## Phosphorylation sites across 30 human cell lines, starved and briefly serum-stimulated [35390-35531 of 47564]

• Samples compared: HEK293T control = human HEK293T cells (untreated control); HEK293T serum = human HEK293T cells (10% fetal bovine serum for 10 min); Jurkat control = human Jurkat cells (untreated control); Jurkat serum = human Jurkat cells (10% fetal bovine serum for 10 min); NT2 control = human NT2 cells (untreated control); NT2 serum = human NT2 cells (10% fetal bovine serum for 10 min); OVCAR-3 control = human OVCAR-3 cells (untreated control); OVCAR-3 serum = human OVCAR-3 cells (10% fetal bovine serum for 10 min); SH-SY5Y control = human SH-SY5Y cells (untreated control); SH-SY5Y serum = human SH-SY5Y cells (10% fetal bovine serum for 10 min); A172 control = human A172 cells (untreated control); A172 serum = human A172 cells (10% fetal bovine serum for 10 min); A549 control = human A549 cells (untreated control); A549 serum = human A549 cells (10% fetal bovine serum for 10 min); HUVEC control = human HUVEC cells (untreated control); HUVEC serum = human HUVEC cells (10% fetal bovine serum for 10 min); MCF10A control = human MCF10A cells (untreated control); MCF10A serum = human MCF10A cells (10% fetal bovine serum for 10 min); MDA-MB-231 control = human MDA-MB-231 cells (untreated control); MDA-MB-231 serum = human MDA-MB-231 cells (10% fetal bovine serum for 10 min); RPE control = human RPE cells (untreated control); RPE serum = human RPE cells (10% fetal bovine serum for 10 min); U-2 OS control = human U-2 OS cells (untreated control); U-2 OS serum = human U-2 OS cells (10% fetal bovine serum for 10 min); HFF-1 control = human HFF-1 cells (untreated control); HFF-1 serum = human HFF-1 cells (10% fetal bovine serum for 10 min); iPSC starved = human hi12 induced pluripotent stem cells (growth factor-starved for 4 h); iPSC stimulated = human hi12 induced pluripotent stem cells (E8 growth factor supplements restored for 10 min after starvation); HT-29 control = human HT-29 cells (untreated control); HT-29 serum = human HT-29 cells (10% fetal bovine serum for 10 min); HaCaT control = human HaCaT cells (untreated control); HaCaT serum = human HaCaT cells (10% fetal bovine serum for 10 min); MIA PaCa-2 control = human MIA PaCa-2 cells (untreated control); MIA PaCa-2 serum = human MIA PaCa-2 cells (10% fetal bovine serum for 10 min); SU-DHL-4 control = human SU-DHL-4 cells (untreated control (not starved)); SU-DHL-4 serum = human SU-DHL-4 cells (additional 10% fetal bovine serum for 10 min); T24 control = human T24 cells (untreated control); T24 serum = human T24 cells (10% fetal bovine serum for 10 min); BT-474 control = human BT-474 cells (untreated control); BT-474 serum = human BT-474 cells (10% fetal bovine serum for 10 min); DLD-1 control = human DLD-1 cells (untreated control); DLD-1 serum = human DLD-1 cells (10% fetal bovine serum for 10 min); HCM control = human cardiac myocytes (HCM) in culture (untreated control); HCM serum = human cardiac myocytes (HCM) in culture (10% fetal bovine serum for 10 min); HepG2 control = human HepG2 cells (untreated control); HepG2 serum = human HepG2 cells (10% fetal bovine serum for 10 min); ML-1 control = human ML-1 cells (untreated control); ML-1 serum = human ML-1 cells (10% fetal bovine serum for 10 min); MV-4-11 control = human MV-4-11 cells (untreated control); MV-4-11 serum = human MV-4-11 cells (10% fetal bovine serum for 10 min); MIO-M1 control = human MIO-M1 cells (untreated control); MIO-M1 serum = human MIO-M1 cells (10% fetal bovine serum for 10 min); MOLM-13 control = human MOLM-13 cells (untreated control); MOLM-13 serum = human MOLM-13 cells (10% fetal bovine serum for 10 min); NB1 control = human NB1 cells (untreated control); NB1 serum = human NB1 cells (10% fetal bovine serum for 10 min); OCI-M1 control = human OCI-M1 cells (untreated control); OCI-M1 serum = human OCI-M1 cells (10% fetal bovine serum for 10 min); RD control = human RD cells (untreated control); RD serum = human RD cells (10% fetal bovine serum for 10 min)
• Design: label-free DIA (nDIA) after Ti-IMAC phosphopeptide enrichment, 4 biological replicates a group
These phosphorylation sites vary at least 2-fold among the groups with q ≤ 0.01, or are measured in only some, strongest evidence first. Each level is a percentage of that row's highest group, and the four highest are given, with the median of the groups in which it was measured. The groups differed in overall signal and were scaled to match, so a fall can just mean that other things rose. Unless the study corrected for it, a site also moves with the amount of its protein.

Liprin-alpha-2 (PPFIA2 S538) [O75334]: MIO-M1 serum (100), MIO-M1 control (37), NB1 serum (26), NB1 control (21), median of 6 (21); Arf-GAP with GTPase, ANK repeat and PH domain-containing protein 2 (AGAP2 S818) [Q99490]: MV-4-11 serum (100), Jurkat serum (73), MV-4-11 control (71), Jurkat control (68), median of 10 (42); P-selectin glycoprotein ligand 1 (SELPLG S389) [Q14242]: OCI-M1 serum (100), OCI-M1 control (67), MOLM-13 serum (64), Jurkat serum (45), median of 8 (40); Pleckstrin homology domain-containing family N member 1 (PLEKHN1 S214) [Q494U1]: OVCAR-3 control (100), ML-1 serum (86), OVCAR-3 serum (67), ML-1 control (41), median of 18 (18); Sequestosome-1 (SQSTM1 S182) [Q13501]: OVCAR-3 control (100), HFF-1 control (85), OVCAR-3 serum (81), HCM control (65), median of 12 (20); Outer dense fiber protein 2 (ODF2 S792) [Q5BJF6]: MV-4-11 serum (100), SH-SY5Y control (99), MOLM-13 serum (91), MOLM-13 control (90), median of 16 (55); RANBP2-like and GRIP domain-containing protein 5/6 (RGPD5 S1763) [Q99666]: OVCAR-3 serum (100), OVCAR-3 control (2); Protein NPAT (NPAT S641) [Q14207]: NT2 control (100), SH-SY5Y serum (98), SH-SY5Y control (73), NT2 serum (66), median of 6 (66).
Phosphatidylinositol 4-kinase alpha (PI4KA Y1154) [P42356]: NB1 control (100), NB1 serum (91), SU-DHL-4 control (9), SU-DHL-4 serum (8); Histone-lysine N-methyltransferase 2D (KMT2D S1263) [O14686]: MOLM-13 control (100), MV-4-11 serum (96), MV-4-11 control (90), MOLM-13 serum (86), median of 6 (86); Partner of Y14 and mago (PYM1 S139) [Q9BRP8]: HT-29 control (100), SU-DHL-4 control (21), NT2 control (16), SU-DHL-4 serum (13), median of 18 (6); Condensin-2 complex subunit D3 (NCAPD3 S1348) [P42695]: HEK293T control (100), HEK293T serum (95), T24 serum (81), T24 control (64), median of 22 (33); NHS-like protein 3 (NHSL3 S40) [Q9P206]: U-2 OS serum (100), MCF10A serum (28), U-2 OS control (28), A549 serum (11), median of 6 (11); Eukaryotic translation initiation factor 4 gamma 2 (EIF4G2 Y439) [P78344]: MV-4-11 serum (100), MV-4-11 control (94), OCI-M1 serum (6), OCI-M1 control (5); E3 SUMO-protein ligase PIAS3 (PIAS3 S431) [Q9Y6X2]: iPSC stimulated (100), SH-SY5Y control (60), NT2 serum (57), SH-SY5Y serum (43), median of 12 (19); AP-1 complex subunit mu-1 (AP1M1 S305) [Q9BXS5]: DLD-1 serum (100), SH-SY5Y serum (55), SH-SY5Y control (38), HUVEC control (37), median of 12 (11).
Nuclear factor NF-kappa-B p100 subunit (NFKB2 S222) [Q00653]: OVCAR-3 control (100), OVCAR-3 serum (64), MDA-MB-231 control (37), U-2 OS control (35), median of 10 (12); Kin of IRRE-like protein 1 (KIRREL1 S552) [Q96J84]: RPE serum (100), RPE control (100), MIA PaCa-2 control (85), MIA PaCa-2 serum (82), median of 20 (42); Deleted in esophageal cancer 1 (DELEC1 T2) [Q9P2X7]: HUVEC serum (100), HUVEC control (85), HCM serum (82), HCM control (67), median of 8 (45); MAGUK p55 subfamily member 2 (MPP2 T141) [Q14168]: HEK293T serum (100), HEK293T control (86), NT2 control (65), NT2 serum (62), median of 14 (28); GON-4-like protein (GON4L S2097) [Q3T8J9]: SU-DHL-4 control (100), SU-DHL-4 serum (2); Adenylate cyclase type 6 (ADCY6 T572) [O43306]: DLD-1 control (100), HCM serum (82), HFF-1 serum (69), RPE serum (45), median of 30 (14); Sister chromatid cohesion protein PDS5 homolog A (PDS5A Y429) [Q29RF7]: BT-474 serum (100), BT-474 control (94), SH-SY5Y control (35), SH-SY5Y serum (3); Mitochondrial Rho GTPase 2 (RHOT2 T47) [Q8IXI1]: MOLM-13 serum (100), SU-DHL-4 serum (69), OCI-M1 serum (59), SU-DHL-4 control (46), median of 6 (46).
Filamin-C (FLNC S2655) [Q14315]: HFF-1 control (100), HFF-1 serum (61), HCM control (59), MIO-M1 serum (40), median of 8 (34); Heat shock protein HSP 90-beta (HSP90AB1 S434) [P08238]: Jurkat control (100), Jurkat serum (92), MOLM-13 control (37), MOLM-13 serum (30), median of 6 (30); Insulin receptor substrate 2 (IRS2 S342) [Q9Y4H2]: OVCAR-3 serum (100), OVCAR-3 control (30), NT2 serum (2), NT2 control (2); Eukaryotic translation initiation factor 3 subunit A (EIF3A S881) [Q14152]: HaCaT serum (100), MV-4-11 control (86), MOLM-13 control (83), OCI-M1 control (64), median of 10 (42); DDB1- and CUL4-associated factor 1 (DCAF1 S251) [Q9Y4B6]: SH-SY5Y serum (100), A549 serum (59), NT2 serum (26), MCF10A serum (25), median of 8 (4); Serine/arginine repetitive matrix protein 2 (SRRM2 T1978) [Q9UQ35]: HT-29 control (100), HT-29 serum (<1); Probable JmjC domain-containing histone demethylation protein 2C (JMJD1C S601) [Q15652]: iPSC starved (100), iPSC stimulated (84), MOLM-13 serum (48), MOLM-13 control (36), median of 10 (9); T-complex protein 1 subunit delta (CCT4 S444) [P50991]: MIO-M1 control (100), NT2 control (90), U-2 OS control (82), NT2 serum (59), median of 26 (26).
PR domain zinc finger protein 8 (PRDM8 S188) [Q9NQV8]: MIA PaCa-2 serum (100), MIA PaCa-2 control (99), SH-SY5Y control (10), NB1 control (9), median of 6 (9); Desmoglein-2 (DSG2 Y882) [Q14126]: HaCaT control (100), HaCaT serum (95), MCF10A serum (43), MCF10A control (42), median of 10 (28); Nestin (NES S1441) [P48681]: iPSC starved (100), iPSC stimulated (67), HUVEC control (61), U-2 OS serum (43), median of 12 (13); Phospholipid phosphatase-related protein type 4 (PLPPR4 S385) [Q7Z2D5]: SH-SY5Y control (100), SH-SY5Y serum (86), HFF-1 control (14), HFF-1 serum (8); LETM1 domain-containing protein 1 (LETMD1 S190) [Q6P1Q0]: MCF10A control (100), MCF10A serum (49), ML-1 control (16), ML-1 serum (15), median of 6 (15); Nuclear factor of activated T-cells, cytoplasmic 1 (NFATC1 Y165) [O95644]: MOLM-13 control (100), OCI-M1 serum (21), U-2 OS serum (20), OCI-M1 control (13), median of 8 (8); AP-1 complex subunit mu-1 (AP1M1 S47) [Q9BXS5]: HepG2 control (100), HepG2 serum (59), MIO-M1 serum (7), MIO-M1 control (4); Transcription elongation factor SPT5 (SUPT5H T814) [O00267]: SU-DHL-4 serum (100), SU-DHL-4 control (95), NT2 serum (78), RD serum (73), median of 48 (20).
Monofunctional C1-tetrahydrofolate synthase, mitochondrial (MTHFD1L S357) [Q6UB35]: HepG2 serum (100), HepG2 control (99), DLD-1 serum (49), DLD-1 control (46), median of 58 (17); DNA-binding protein RFX7 (RFX7 S528) [Q2KHR2]: SU-DHL-4 serum (100), SU-DHL-4 control (97), Jurkat control (56), HT-29 control (46), median of 8 (32); Multiple C2 and transmembrane domain-containing protein 2 (MCTP2 S51) [Q6DN12]: HFF-1 control (100), HaCaT control (70), BT-474 control (66), HaCaT serum (53), median of 16 (27); Serine/threonine-protein kinase DCLK1 (DCLK1 S355) [O15075]: NT2 control (100), SH-SY5Y control (56), NT2 serum (2), SH-SY5Y serum (1); Translation machinery-associated protein 16 (TMA16 S87) [Q96EY4]: OCI-M1 serum (100), OCI-M1 control (55), MOLM-13 serum (5), MOLM-13 control (3); Microtubule-associated protein 1S (MAP1S S631) [Q66K74]: OVCAR-3 control (100), OVCAR-3 serum (73), SH-SY5Y control (45), RPE serum (43), median of 10 (36); Centrosomal protein of 120 kDa (CEP120 S441) [Q8N960]: SU-DHL-4 control (100), SU-DHL-4 serum (82), HepG2 control (68), SH-SY5Y control (66), median of 10 (21); Rho guanine nucleotide exchange factor TIAM2 (TIAM2 S319) [Q8IVF5]: SH-SY5Y serum (100), A172 serum (74), SH-SY5Y control (74), U-2 OS control (63), median of 8 (59).
Myocardin-related transcription factor A (MRTFA S695) [Q969V6]: U-2 OS serum (100), U-2 OS control (3); Microtubule-associated serine/threonine-protein kinase 3 (MAST3 S711) [O60307]: HepG2 serum (100), HepG2 control (<1); Ubiquitin carboxyl-terminal hydrolase 38 (USP38 S680) [Q8NB14]: Jurkat serum (100), DLD-1 control (53), MCF10A control (27), DLD-1 serum (26), median of 6 (26); Synaptotagmin-like protein 1 (SYTL1 S231) [Q8IYJ3]: MOLM-13 serum (100), MOLM-13 control (83), MCF10A control (48), MCF10A serum (28), median of 6 (28); Anaphase-promoting complex subunit 7 (ANAPC7 S89) [Q9UJX3]: NT2 control (100), MIO-M1 control (91), NT2 serum (71), MV-4-11 serum (51), median of 8 (51); Hepatocyte nuclear factor 1-beta (HNF1B S36) [P35680]: A549 control (100), A549 serum (100), HT-29 serum (57), HT-29 control (47), median of 10 (13); Syntaxin-5 (STX5 Y17) [Q13190]: MOLM-13 control (100), MV-4-11 control (80), MV-4-11 serum (79), MOLM-13 serum (67), median of 6 (67); Claudin-2 (CLDN2 Y195) [P57739]: DLD-1 control (100), DLD-1 serum (93), A549 control (30), A549 serum (25), median of 6 (25).
Glucose-6-phosphate 1-dehydrogenase (G6PD S184) [P11413]: MOLM-13 control (100), A549 control (95), A549 serum (69), MOLM-13 serum (59), median of 10 (54); Echinoderm microtubule-associated protein-like 4 (EML4 T554) [Q9HC35]: HepG2 control (100), HepG2 serum (91), RD control (35), RD serum (30), median of 10 (21); RANBP2-like and GRIP domain-containing protein 8 (RGPD8 T1637) [O14715]: DLD-1 control (100), DLD-1 serum (71), HEK293T serum (41), A549 serum (33), median of 8 (25); Histidine--tRNA ligase, cytoplasmic (HARS1 S391) [P12081]: MIO-M1 control (100), HFF-1 control (88), HFF-1 serum (87), ML-1 serum (80), median of 16 (67); Tumor necrosis factor alpha-induced protein 8 (TNFAIP8 S3) [O95379]: SU-DHL-4 serum (100), SU-DHL-4 control (77), HaCaT control (26), HaCaT serum (18), median of 8 (7); RNA-binding protein 15 (RBM15 S427) [Q96T37]: MV-4-11 serum (100), MV-4-11 control (72), MOLM-13 control (44), MOLM-13 serum (29), median of 6 (29); Transmembrane protein 92 (TMEM92 S112) [Q6UXU6]: MDA-MB-231 serum (100), MCF10A serum (23), MCF10A control (18), A549 serum (17), median of 6 (17); Vacuolar protein sorting-associated protein 26A (VPS26A T102) [O75436]: HT-29 serum (100), HT-29 control (72), A172 serum (54), OVCAR-3 serum (48), median of 10 (24).
Golgin subfamily A member 8R (GOLGA8R S260) [I6L899]: MOLM-13 control (100), MOLM-13 serum (59), MV-4-11 serum (12), MV-4-11 control (5); 3',5'-cyclic-AMP phosphodiesterase 4D (PDE4D S255) [Q08499]: ML-1 serum (100), DLD-1 control (63), ML-1 control (41), A549 serum (41), median of 8 (32); Erbin (ERBIN Y972) [Q96RT1]: MCF10A control (100), MCF10A serum (86), U-2 OS control (8), U-2 OS serum (5); Latent-transforming growth factor beta-binding protein 2 (LTBP2 S1395) [Q14767]: HUVEC control (100), HFF-1 control (93), HFF-1 serum (83), HCM control (41), median of 10 (40); DEP domain-containing protein 1A (DEPDC1 S341) [Q5TB30]: NT2 serum (100), DLD-1 control (80), OVCAR-3 control (65), DLD-1 serum (58), median of 12 (53); Synaptotagmin-7 (SYT7 S61) [O43581]: NT2 serum (100), BT-474 serum (74), BT-474 control (48), NT2 control (41), median of 14 (25); UPF0488 protein C8orf33 (C8orf33 T216) [Q9H7E9]: HCM control (100), HCM serum (87), MOLM-13 control (15), MOLM-13 serum (13), median of 6 (13); HBS1-like protein (HBS1L T192) [Q9Y450]: OCI-M1 serum (100), OCI-M1 control (73), iPSC stimulated (58), iPSC starved (36), median of 14 (12).
Band 4.1-like protein 4A (EPB41L4A S448) [Q9HCS5]: OVCAR-3 control (100), MCF10A control (71), T24 control (65), HaCaT control (57), median of 14 (11); Zinc finger protein 609 (ZNF609 T76) [O15014]: NB1 control (100), SH-SY5Y control (80), OVCAR-3 control (75), RD serum (69), median of 14 (42); GRB2-related adapter protein 2 (GRAP2 S87) [O75791]: Jurkat control (100), Jurkat serum (96), OCI-M1 control (27), OCI-M1 serum (3); Hamartin (TSC1 S511) [Q92574]: OCI-M1 serum (100), HUVEC serum (96), OCI-M1 control (88), MOLM-13 control (81), median of 26 (49); Nuclear pore complex protein Nup153 (NUP153 S711) [P49790]: HaCaT serum (100), MV-4-11 control (97), MV-4-11 serum (94), Jurkat control (63), median of 8 (60); AF4/FMR2 family member 2 (AFF2 S918) [P51816]: SU-DHL-4 control (100), SU-DHL-4 serum (73), Jurkat control (8), Jurkat serum (4); Vinculin (VCL T332) [P18206]: A172 serum (100), MIO-M1 serum (94), MIO-M1 control (71), A172 control (59), median of 8 (20); Unconventional myosin-Ig (MYO1G S1010) [B0I1T2]: MV-4-11 serum (100), MOLM-13 serum (92), MV-4-11 control (89), MOLM-13 control (87), median of 8 (56).
Microtubule organization protein AKNA (AKNA S1123) [Q7Z591]: SU-DHL-4 control (100), SU-DHL-4 serum (93), MOLM-13 control (15), MOLM-13 serum (10), median of 6 (10); Protein tweety homolog 3 (TTYH3 S437) [Q9C0H2]: MIO-M1 serum (100), MIO-M1 control (89), U-2 OS control (89), NT2 serum (86), median of 36 (27); Rho-associated protein kinase 1 (ROCK1 S1147) [Q13464]: HCM serum (100), HCM control (85), SU-DHL-4 control (11), SU-DHL-4 serum (9), median of 6 (9); Unconventional myosin-IXa (MYO9A S1747) [B2RTY4]: HCM serum (100), ML-1 serum (66), HFF-1 serum (31), HCM control (4), median of 6 (4); Protein CDV3 homolog (CDV3 Y244) [Q9UKY7]: OVCAR-3 serum (100), OVCAR-3 control (89), SU-DHL-4 control (28), SU-DHL-4 serum (24), median of 14 (15); Spectrin alpha chain, non-erythrocytic 1 (SPTAN1 S1306) [Q13813]: HUVEC serum (100), HUVEC control (82), HCM control (35), HCM serum (34), median of 6 (34); Serine/threonine-protein kinase DCLK2 (DCLK2 S47) [Q8N568]: A172 control (100), A172 serum (81), OVCAR-3 control (13), HFF-1 control (12), median of 8 (10); Protein scribble homolog (SCRIB S372) [Q14160]: MOLM-13 control (100), MOLM-13 serum (96), SU-DHL-4 control (29), HUVEC serum (19), median of 10 (10).
Protein Wiz (WIZ S1352) [O95785]: BT-474 control (100), BT-474 serum (63), RD control (26), RD serum (22), median of 8 (20); E3 ubiquitin-protein ligase makorin-2 (MKRN2 S115) [Q9H000]: NT2 control (100), NT2 serum (66), iPSC starved (33), iPSC stimulated (21), median of 12 (8); Serine/threonine-protein kinase DCLK2 (DCLK2 S51) [Q8N568]: A172 control (100), A172 serum (81), HFF-1 control (12), OVCAR-3 control (12), median of 8 (10); Paired amphipathic helix protein Sin3a (SIN3A T435) [Q96ST3]: HaCaT control (100), T24 control (90), SU-DHL-4 control (75), MOLM-13 control (62), median of 24 (24); Coiled-coil domain-containing protein 127 (CCDC127 S16) [Q96BQ5]: SH-SY5Y control (100), SH-SY5Y serum (92), HepG2 serum (51), HT-29 control (49), median of 18 (37); Kinesin-like protein KIF20B (KIF20B S303) [Q96Q89]: HEK293T control (100), HEK293T serum (98), iPSC starved (86), T24 serum (73), median of 32 (32); Nucleolin (NCL S595) [P19338]: SU-DHL-4 control (100), SU-DHL-4 serum (83), Jurkat control (35), T24 control (8), median of 6 (8); Nuclear pore complex protein Nup214 (NUP214 T434) [P35658]: MIA PaCa-2 control (100), SU-DHL-4 control (52), SU-DHL-4 serum (46), OVCAR-3 control (23), median of 8 (13).
Pleckstrin homology-like domain family B member 2 (PHLDB2 T548) [Q86SQ0]: MIA PaCa-2 serum (100), MIA PaCa-2 control (2); NAD-dependent protein deacetylase sirtuin-1 (SIRT1 S615) [Q96EB6]: HEK293T control (100), SH-SY5Y control (74), iPSC starved (58), OVCAR-3 control (48), median of 18 (30); ATPase MORC2 (MORC2 S743) [Q9Y6X9]: OVCAR-3 serum (100), T24 serum (27), OVCAR-3 control (19), T24 control (2); AT-rich interactive domain-containing protein 5B (ARID5B S1133) [Q14865]: OVCAR-3 control (100), OVCAR-3 serum (67), BT-474 serum (27), U-2 OS control (25), median of 10 (12); Microtubule-associated serine/threonine-protein kinase 4 (MAST4 S233) [O15021]: MCF10A serum (100), MCF10A control (72), HUVEC serum (69), RPE serum (65), median of 8 (62); Proteinase-activated receptor 2 (F2RL1 S384) [P55085]: MDA-MB-231 control (100), HaCaT control (30), HaCaT serum (18), MDA-MB-231 serum (7), median of 8 (6); Signal-induced proliferation-associated 1-like protein 1 (SIPA1L1 S1390) [O43166]: OVCAR-3 serum (100), HFF-1 control (95), DLD-1 control (87), HT-29 control (77), median of 12 (33); Thyrotropin-releasing hormone-degrading ectoenzyme (TRHDE S61) [Q9UKU6]: OVCAR-3 serum (100), RPE serum (66), OVCAR-3 control (42), HFF-1 serum (11), median of 6 (11).
Small ribosomal subunit protein uS7 (RPS5 S52) [P46782]: MOLM-13 serum (100), MOLM-13 control (95), iPSC stimulated (26), OCI-M1 control (25), median of 24 (12); Adhesion G protein-coupled receptor B1 (ADGRB1 T1308) [O14514]: NB1 control (100), U-2 OS serum (78), U-2 OS control (42), NB1 serum (40), median of 6 (40); Sperm-associated antigen 5 (SPAG5 T37) [Q96R06]: OVCAR-3 serum (100), OVCAR-3 control (75), OCI-M1 serum (68), MV-4-11 control (37), median of 10 (19); GRB2-associated-binding protein 3 (GAB3 S542) [Q8WWW8]: MV-4-11 control (100), MV-4-11 serum (97), U-2 OS serum (88), OCI-M1 serum (62), median of 12 (27); Protein Shroom2 (SHROOM2 S1228) [Q13796]: DLD-1 control (100), NT2 serum (94), ML-1 control (63), ML-1 serum (54), median of 22 (13); Large ribosomal subunit protein P2 (RPLP2 S29) [P05387]: Jurkat serum (100), Jurkat control (54), MV-4-11 serum (5), MV-4-11 control (4); Gamma-synuclein (SNCG S112) [O76070]: HT-29 serum (100), HT-29 control (66), HaCaT serum (11), ML-1 control (5), median of 6 (5); OTU domain-containing protein 7A (OTUD7A S119) [Q8TE49]: BT-474 control (100), NB1 serum (89), HEK293T control (74), BT-474 serum (31), median of 10 (17).
Chromodomain-helicase-DNA-binding protein 3 (CHD3 S712) [Q12873]: iPSC starved (100), iPSC stimulated (1); Nuclear pore membrane glycoprotein 210 (NUP210 S1877) [Q8TEM1]: Jurkat serum (100), OVCAR-3 serum (75), HEK293T control (59), MOLM-13 serum (56), median of 24 (29); Ubiquinol-cytochrome-c reductase complex assembly factor 3 (UQCC3 S92) [Q6UW78]: OCI-M1 control (100), Jurkat serum (99), OCI-M1 serum (79), Jurkat control (75), median of 10 (69); Cadherin EGF LAG seven-pass G-type receptor 3 (CELSR3 S3097 and/or S3101) [Q9NYQ7]: SH-SY5Y control (100), A172 control (57), SH-SY5Y serum (46), A172 serum (29), median of 8 (12); Helicase SRCAP (SRCAP S1940) [Q6ZRS2]: NB1 serum (100), OCI-M1 control (100), OCI-M1 serum (93), MCF10A control (89), median of 56 (47); Lysine-specific demethylase 2A (KDM2A S28) [Q9Y2K7]: OVCAR-3 serum (100), SU-DHL-4 serum (47), HaCaT control (47), U-2 OS serum (47), median of 28 (20); Rho GTPase-activating protein 29 (ARHGAP29 S557) [Q52LW3]: T24 serum (100), OVCAR-3 control (67), OVCAR-3 serum (56), T24 control (38), median of 6 (38); E3 ubiquitin-protein ligase MARCHF7 (MARCHF7 S308) [Q9H992]: HCM control (100), HCM serum (47), HT-29 control (14), HUVEC serum (8), median of 6 (8).
Rap1 GTPase-activating protein 1 (RAP1GAP S439) [P47736]: HT-29 control (100), HT-29 serum (13), OVCAR-3 serum (9), OVCAR-3 control (1); Ataxin-7 (ATXN7 S568) [O15265]: T24 serum (100), OVCAR-3 control (99), T24 control (97), OVCAR-3 serum (69), median of 8 (60); Intermembrane lipid transfer protein VPS13A (VPS13A S1204 and/or S1205) [Q96RL7]: HCM control (100), HCM serum (76), MIO-M1 serum (55), MIO-M1 control (51), median of 10 (33); Heat shock protein beta-8 (HSPB8 T63) [Q9UJY1]: ML-1 control (100), MIO-M1 control (72), MIO-M1 serum (32), HFF-1 control (30), median of 14 (15); GRB10-interacting GYF protein 2 (GIGYF2 S236) [Q6Y7W6]: HaCaT control (100), NT2 control (97), HCM control (97), T24 control (97), median of 60 (69); Hepatocyte nuclear factor 1-alpha (HNF1A S313) [P20823]: HepG2 control (100), HepG2 serum (93), A549 control (14), HT-29 control (14), median of 6 (14); Rho GTPase-activating protein 20 (ARHGAP20 S333) [Q9P2F6]: HFF-1 serum (100), HFF-1 control (69), HCM control (60), HCM serum (48), median of 8 (42); Aurora kinase A- and ninein-interacting protein (AUNIP S292) [Q9H7T9]: NT2 serum (100), U-2 OS serum (91), U-2 OS control (38), SH-SY5Y serum (33), median of 18 (13).
PDZ and LIM domain protein 5 (PDLIM5 T344) [Q96HC4]: A549 control (100), A549 serum (<1); Sphingomyelin phosphodiesterase 4 (SMPD4 S554) [Q9NXE4]: HCM control (100), HaCaT control (83), RPE control (67), HaCaT serum (52), median of 14 (25); DNA replication licensing factor MCM5 (MCM5 S133) [P33992]: SU-DHL-4 serum (100), SU-DHL-4 control (91), T24 control (43), T24 serum (35), median of 10 (15); Protein DEK (DEK S122) [P35659]: MOLM-13 control (100), MOLM-13 serum (85), OCI-M1 serum (17), OCI-M1 control (4); DNA helicase MCM9 (MCM9 T672) [Q9NXL9]: MOLM-13 serum (100), RD control (45), U-2 OS control (16), MIA PaCa-2 serum (12), median of 8 (8); Cell surface hyaluronidase CEMIP2 (CEMIP2 T59) [Q9UHN6]: ML-1 control (100), HCM control (68), ML-1 serum (52), HCM serum (29), median of 10 (10); MAP/microtubule affinity-regulating kinase 4 (MARK4 S438) [Q96L34]: HEK293T control (100), RD control (50), RD serum (49), HEK293T serum (48), median of 22 (20); Tyrosine-protein phosphatase non-receptor type 13 (PTPN13 S2171) [Q12923]: iPSC stimulated (100), NT2 serum (21), ML-1 serum (11), ML-1 control (8), median of 8 (4).
L-lactate dehydrogenase B chain (LDHB T302) [P07195]: NT2 control (100), NT2 serum (54), Jurkat control (27), SH-SY5Y serum (22), median of 10 (15); UPF0606 protein KIAA1549L (KIAA1549L S1473) [Q6ZVL6]: RPE control (100), T24 serum (93), OVCAR-3 control (31), U-2 OS control (30), median of 8 (26); Nuclear pore complex protein Nup98-Nup96 (NUP98 Y1470) [P52948]: MOLM-13 control (100), MIA PaCa-2 control (98), MOLM-13 serum (28), MIO-M1 control (12), median of 6 (12); 17S U2 SnRNP complex component HTATSF1 (HTATSF1 S193) [O43719]: MOLM-13 serum (100), MOLM-13 control (93), OCI-M1 control (52), OCI-M1 serum (49), median of 6 (49); Musculin (MSC S7) [O60682]: RD serum (100), RD control (77), MIO-M1 control (38), MIO-M1 serum (1); Protein FAM161B (FAM161B S627) [Q96MY7]: Jurkat control (100), Jurkat serum (93), U-2 OS serum (32), NB1 serum (31), median of 14 (22).